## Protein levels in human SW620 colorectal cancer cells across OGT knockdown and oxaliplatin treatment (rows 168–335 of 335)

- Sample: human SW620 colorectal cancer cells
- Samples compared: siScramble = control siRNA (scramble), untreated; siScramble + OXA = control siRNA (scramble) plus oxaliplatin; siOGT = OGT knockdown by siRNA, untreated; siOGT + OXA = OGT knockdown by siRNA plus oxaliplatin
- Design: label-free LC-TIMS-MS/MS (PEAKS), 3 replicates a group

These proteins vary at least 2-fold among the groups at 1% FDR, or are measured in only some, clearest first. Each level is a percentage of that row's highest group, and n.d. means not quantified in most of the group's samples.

symbol,protein_id,name,siScramble,siScramble + OXA,siOGT,siOGT + OXA
RPL17,P18621,Large ribosomal subunit protein uL22,80,27,100,47
LMNA,P02545,Prelamin-A/C,37,68,54,100
RPS27L,Q71UM5,Ribosomal protein eS27-like,100,18,94,22
RPL32,P62910,Large ribosomal subunit protein eL32,82,35,100,27
ACOT1,Q86TX2,Acyl-coenzyme A thioesterase 1,22,97,26,100
RACK1,P63244,Small ribosomal subunit protein RACK1,87,25,100,36
RPS7,P62081,Small ribosomal subunit protein eS7,100,25,83,29
FAF2,Q96CS3,FAS-associated factor 2,21,100,21,90
RBM22,Q9NW64,Pre-mRNA-splicing factor RBM22,20,96,39,100
PKP3,Q9Y446,Plakophilin-3,100,70,91,21
RPS12,P25398,Small ribosomal subunit protein eS12,92,31,100,41
ATP6V1B2,P21281,"V-type proton ATPase subunit B, brain isoform",92,100,32,30
MCM7,P33993,DNA replication licensing factor MCM7,100,39,62,29
AHSA1,O95433,Activator of 90 kDa heat shock protein ATPase homolog 1,100,43,85,30
ALDH3A2,P51648,Aldehyde dehydrogenase family 3 member A2,22,100,32,86
EIF4G1,Q04637,Eukaryotic translation initiation factor 4 gamma 1,100,42,85,30
TOMM22,Q9NS69,Mitochondrial import receptor subunit TOM22 homolog,33,100,51,87
ARCN1,P48444,Coatomer subunit delta,100,36,72,26
RBM8A,Q9Y5S9,RNA-binding protein 8A,27,96,54,100
CSDE1,O75534,Cold shock domain-containing protein E1,100,31,93,28
APRT,P07741,Adenine phosphoribosyltransferase,100,29,82,33
DNAJC11,Q9NVH1,DnaJ homolog subfamily C member 11,26,61,33,100
RBM25,P49756,RNA-binding protein 25,31,100,39,97
CIAPIN1,Q6FI81,Anamorsin,90,25,100,53
SSBP1,Q04837,"Single-stranded DNA-binding protein, mitochondrial",33,94,53,100
CTPS1,P17812,CTP synthase 1,100,31,87,24
TIMM8A,O60220,Mitochondrial import inner membrane translocase subunit Tim8 A,27,85,39,100
PDHA1,P08559,"Pyruvate dehydrogenase E1 component subunit alpha, somatic form, mitochondrial",36,100,29,90
NUP98,P52948,Nuclear pore complex protein Nup98-Nup96,55,100,24,68
ME2,P23368,"NAD-dependent malic enzyme, mitochondrial",23,79,61,100
LTA4H,P09960,Leukotriene A-4 hydrolase,88,27,100,38
LDHA,P00338,L-lactate dehydrogenase A chain,100,35,76,47
DECR1,Q16698,"2,4-dienoyl-CoA reductase [(3E)-enoyl-CoA-producing], mitochondrial",26,100,47,78
PSMG1,O95456,Proteasome assembly chaperone 1,100,40,83,30
PDHB,P11177,"Pyruvate dehydrogenase E1 component subunit beta, mitochondrial",35,71,27,100
SMARCC2,Q8TAQ2,SWI/SNF complex subunit SMARCC2,24,100,34,81
CSRP2,Q16527,Cysteine and glycine-rich protein 2,100,61,89,25
HUWE1,Q7Z6Z7,E3 ubiquitin-protein ligase HUWE1,100,42,98,36
ABCF2,Q9UG63,ATP-binding cassette sub-family F member 2,100,31,69,30
NPEPPS,P55786,Puromycin-sensitive aminopeptidase,86,42,100,36
FARSB,Q9NSD9,Phenylalanine--tRNA ligase beta subunit,100,71,70,32
MSN,P26038,Moesin,100,44,81,42
BCLAF1,Q9NYF8,Bcl-2-associated transcription factor 1,51,100,39,97
HNRNPA3,P51991,Heterogeneous nuclear ribonucleoprotein A3,43,100,39,91
SRP72,O76094,Signal recognition particle subunit SRP72,90,42,100,27
ARID1A,O14497,AT-rich interactive domain-containing protein 1A,49,98,31,100
RPL30,P62888,Large ribosomal subunit protein eL30,94,41,100,38
YWHAZ,P63104,14-3-3 protein zeta/delta,100,40,87,53
ERO1A,Q96HE7,ERO1-like protein alpha,35,97,39,100
CAPZB,P47756,F-actin-capping protein subunit beta,96,38,100,45
SMC1A,Q14683,Structural maintenance of chromosomes protein 1A,63,73,29,100
HNRNPH3,P31942,Heterogeneous nuclear ribonucleoprotein H3,36,83,47,100
SNAP23,O00161,Synaptosomal-associated protein 23,n.d.,21,100,22
TNS3,Q68CZ2,Tensin-3,100,31,84,43
TTLL12,Q14166,Tubulin--tyrosine ligase-like protein 12,100,41,91,30
GLUD1,P00367,"Glutamate dehydrogenase 1, mitochondrial",40,75,46,100
RDH11,Q8TC12,Retinol dehydrogenase 11,28,100,45,99
GPI,P06744,Glucose-6-phosphate isomerase,100,43,89,52
PCBP1,Q15365,Poly(rC)-binding protein 1,100,42,72,48
RPL3,P39023,Large ribosomal subunit protein uL3,100,41,91,43
EEF1D,P29692,Elongation factor 1-delta,95,38,100,40
FLNB,O75369,Filamin-B,37,56,75,100
PDCD6IP,Q8WUM4,Programmed cell death 6-interacting protein,77,38,100,48
RPS20,P60866,Small ribosomal subunit protein uS10,92,40,100,39
NUP133,Q8WUM0,Nuclear pore complex protein Nup133,47,100,33,89
MCM4,P33991,DNA replication licensing factor MCM4,100,50,69,42
MRPS35,P82673,Small ribosomal subunit protein mS35,33,96,59,100
SRRM1,Q8IYB3,Serine/arginine repetitive matrix protein 1,29,100,38,62
HK1,P19367,Hexokinase-1,37,100,35,73
HPDL,Q96IR7,4-hydroxyphenylpyruvate dioxygenase-like protein,30,96,52,100
DBI,P07108,Acyl-CoA-binding protein,100,36,59,34
GGH,Q92820,Gamma-glutamyl hydrolase,37,83,36,100
TFAM,Q00059,"Transcription factor A, mitochondrial",43,89,40,100
RPL5,P46777,Large ribosomal subunit protein uL18,96,46,100,38
SERPINH1,P50454,Serpin H1,37,100,46,87
ACIN1,Q9UKV3,Apoptotic chromatin condensation inducer in the nucleus,44,100,45,87
DLD,P09622,"Dihydrolipoyl dehydrogenase, mitochondrial",50,90,43,100
SUCLG1,P53597,"Succinate--CoA ligase [ADP/GDP-forming] subunit alpha, mitochondrial",37,76,40,100
TLN1,Q9Y490,Talin-1,100,52,75,45
ABHD10,Q9NUJ1,"Palmitoyl-protein thioesterase ABHD10, mitochondrial",34,65,58,100
TMSB10,P63313,Thymosin beta-10,80,41,100,52
ELAC2,Q9BQ52,Zinc phosphodiesterase ELAC protein 2,100,39,89,37
PSAT1,Q9Y617,Phosphoserine aminotransferase,100,44,85,45
YARS2,Q9Y2Z4,"Tyrosine--tRNA ligase, mitochondrial",34,95,52,100
GPD2,P43304,"Glycerol-3-phosphate dehydrogenase, mitochondrial",52,100,34,60
TRA2B,P62995,Transformer-2 protein homolog beta,41,73,45,100
ACADVL,P49748,"Very long-chain specific acyl-CoA dehydrogenase, mitochondrial",52,99,46,100
DPP3,Q9NY33,Dipeptidyl peptidase 3,94,34,100,36
TXN2,Q99757,"Thioredoxin, mitochondrial",n.d.,35,25,100
CCT8,P50990,T-complex protein 1 subunit theta,100,42,82,43
TKT,P29401,Transketolase,100,39,91,56
LMO7,Q8WWI1,LIM domain only protein 7,39,84,43,100
NCAPD2,Q15021,Condensin complex subunit 1,100,56,92,38
HADH,Q16836,"Hydroxyacyl-coenzyme A dehydrogenase, mitochondrial",56,100,34,76
BAZ1B,Q9UIG0,Tyrosine-protein kinase BAZ1B,35,100,35,83
NAT10,Q9H0A0,RNA cytidine acetyltransferase,76,35,100,41
TOP2A,P11388,DNA topoisomerase 2-alpha,50,100,41,96
RNH1,P13489,Ribonuclease inhibitor,92,40,100,50
PCBP2,Q15366,Poly(rC)-binding protein 2,100,52,86,46
IMMT,Q16891,MICOS complex subunit MIC60,54,88,45,100
PTMA,P06454,Prothymosin alpha,100,39,89,56
SRSF7,Q16629,Serine/arginine-rich splicing factor 7,48,88,45,100
CYB5R3,P00387,NADH-cytochrome b5 reductase 3,43,100,38,86
TMED10,P49755,Transmembrane emp24 domain-containing protein 10,40,92,55,100
SND1,Q7KZF4,Staphylococcal nuclease domain-containing protein 1,100,52,88,46
TMEM43,Q9BTV4,Transmembrane protein 43,40,87,57,100
ATP5PD,O75947,"ATP synthase peripheral stalk subunit d, mitochondrial",43,80,45,100
ATP2A2,P16615,Sarcoplasmic/endoplasmic reticulum calcium ATPase 2,45,85,59,100
LMNB2,Q03252,Lamin-B2,46,100,50,85
SGPL1,O95470,Sphingosine-1-phosphate lyase 1,48,100,41,89
LUC7L3,O95232,Luc7-like protein 3,47,100,38,84
GAR1,Q9NY12,H/ACA ribonucleoprotein complex subunit 1,44,100,37,98
NDC1,Q9BTX1,Nucleoporin NDC1,47,100,36,87
HSP90AB1,P08238,Heat shock protein HSP 90-beta,100,41,82,44
GSS,P48637,Glutathione synthetase,100,43,82,46
IPO4,Q8TEX9,Importin-4,100,42,92,44
ESD,P10768,S-formylglutathione hydrolase,100,37,63,39
RANBP2,P49792,E3 SUMO-protein ligase RanBP2,44,93,47,100
COPG1,Q9Y678,Coatomer subunit gamma-1,100,55,70,40
CPOX,P36551,"Oxygen-dependent coproporphyrinogen-III oxidase, mitochondrial",43,100,44,88
HNRNPH2,P55795,Heterogeneous nuclear ribonucleoprotein H2,41,100,51,90
MFN2,O95140,Mitofusin-2,n.d.,100,39,100
CCT5,P48643,T-complex protein 1 subunit epsilon,100,60,88,47
COPS4,Q9BT78,COP9 signalosome complex subunit 4,100,39,96,51
VIM,P08670,Vimentin,46,57,57,100
TPR,P12270,Nucleoprotein TPR,48,100,53,92
ABCD3,P28288,ATP-binding cassette sub-family D member 3,49,98,44,100
MTHFD1,P11586,"C-1-tetrahydrofolate synthase, cytoplasmic",98,42,100,49
MCM3,P25205,DNA replication licensing factor MCM3,100,43,81,47
TUFM,P49411,"Elongation factor Tu, mitochondrial",47,99,57,100
KARS1,Q15046,Lysine--tRNA ligase,100,49,94,55
TALDO1,P37837,Transaldolase,100,49,83,41
EEF1A1,P68104,Elongation factor 1-alpha 1,100,61,71,45
NUP155,O75694,Nuclear pore complex protein Nup155,51,100,46,95
LAMP2,P13473,Lysosome-associated membrane glycoprotein 2,42,100,63,100
BCAS2,O75934,Pre-mRNA-splicing factor SPF27,39,88,59,100
SNRPD2,P62316,Small nuclear ribonucleoprotein Sm D2,44,92,59,100
KIF5B,P33176,Kinesin-1 heavy chain,100,45,85,40
CAPN1,P07384,Calpain-1 catalytic subunit,100,52,96,40
SRRT,Q9BXP5,Serrate RNA effector molecule homolog,40,94,53,100
ACAT2,Q9BWD1,"Acetyl-CoA acetyltransferase, cytosolic",64,40,100,41
SORD,Q00796,Sorbitol dehydrogenase,100,43,93,52
CACYBP,Q9HB71,Calcyclin-binding protein,97,47,100,49
ALDOA,P04075,Fructose-bisphosphate aldolase A,100,46,72,49
ETFA,P13804,"Electron transfer flavoprotein subunit alpha, mitochondrial",54,75,45,100
CAND1,Q86VP6,Cullin-associated NEDD8-dissociated protein 1,100,58,99,48
VCL,P18206,Vinculin,91,46,100,52
NUMA1,Q14980,Nuclear mitotic apparatus protein 1,45,94,53,100
THRAP3,Q9Y2W1,Thyroid hormone receptor-associated protein 3,46,89,48,100
CCAR1,Q8IX12,Cell division cycle and apoptosis regulator protein 1,53,100,42,73
GAPDH,P04406,Glyceraldehyde-3-phosphate dehydrogenase,100,50,80,59
SERPINB1,P30740,Leukocyte elastase inhibitor,94,49,100,45
CTNND1,O60716,Catenin delta-1,100,43,68,48
DNAJB11,Q9UBS4,DnaJ homolog subfamily B member 11,59,86,43,100
HSP90AA1,P07900,Heat shock protein HSP 90-alpha,100,51,91,49
CCT7,Q99832,T-complex protein 1 subunit eta,100,54,78,47
CPT1A,P50416,"Carnitine O-palmitoyltransferase 1, liver isoform",46,87,72,100
TIMM9,Q9Y5J7,Mitochondrial import inner membrane translocase subunit Tim9,46,100,48,87
USP39,Q53GS9,Ubiquitin carboxyl-terminal hydrolase 39,47,100,54,99
DLST,P36957,"Dihydrolipoyllysine-residue succinyltransferase component of 2-oxoglutarate dehydrogenase complex, mitochondrial",48,78,54,100
PLEC,Q15149,Plectin,84,48,100,71
NDUFS1,P28331,"NADH-ubiquinone oxidoreductase 75 kDa subunit, mitochondrial",48,97,56,100
SUGT1,Q9Y2Z0,Protein SGT1 homolog,97,57,100,47
CNN3,Q15417,Calponin-3,84,48,100,50
GOT2,P00505,"Aspartate aminotransferase, mitochondrial",50,67,53,100
OGT,O15294,UDP-N-acetylglucosamine--peptide N-acetylglucosaminyltransferase 110 kDa subunit,100,52,43,n.d.
BMS1,Q14692,Ribosome biogenesis protein BMS1 homolog,100,n.d.,60,n.d.
DDX56,Q9NY93,Probable ATP-dependent RNA helicase DDX56,100,n.d.,96,n.d.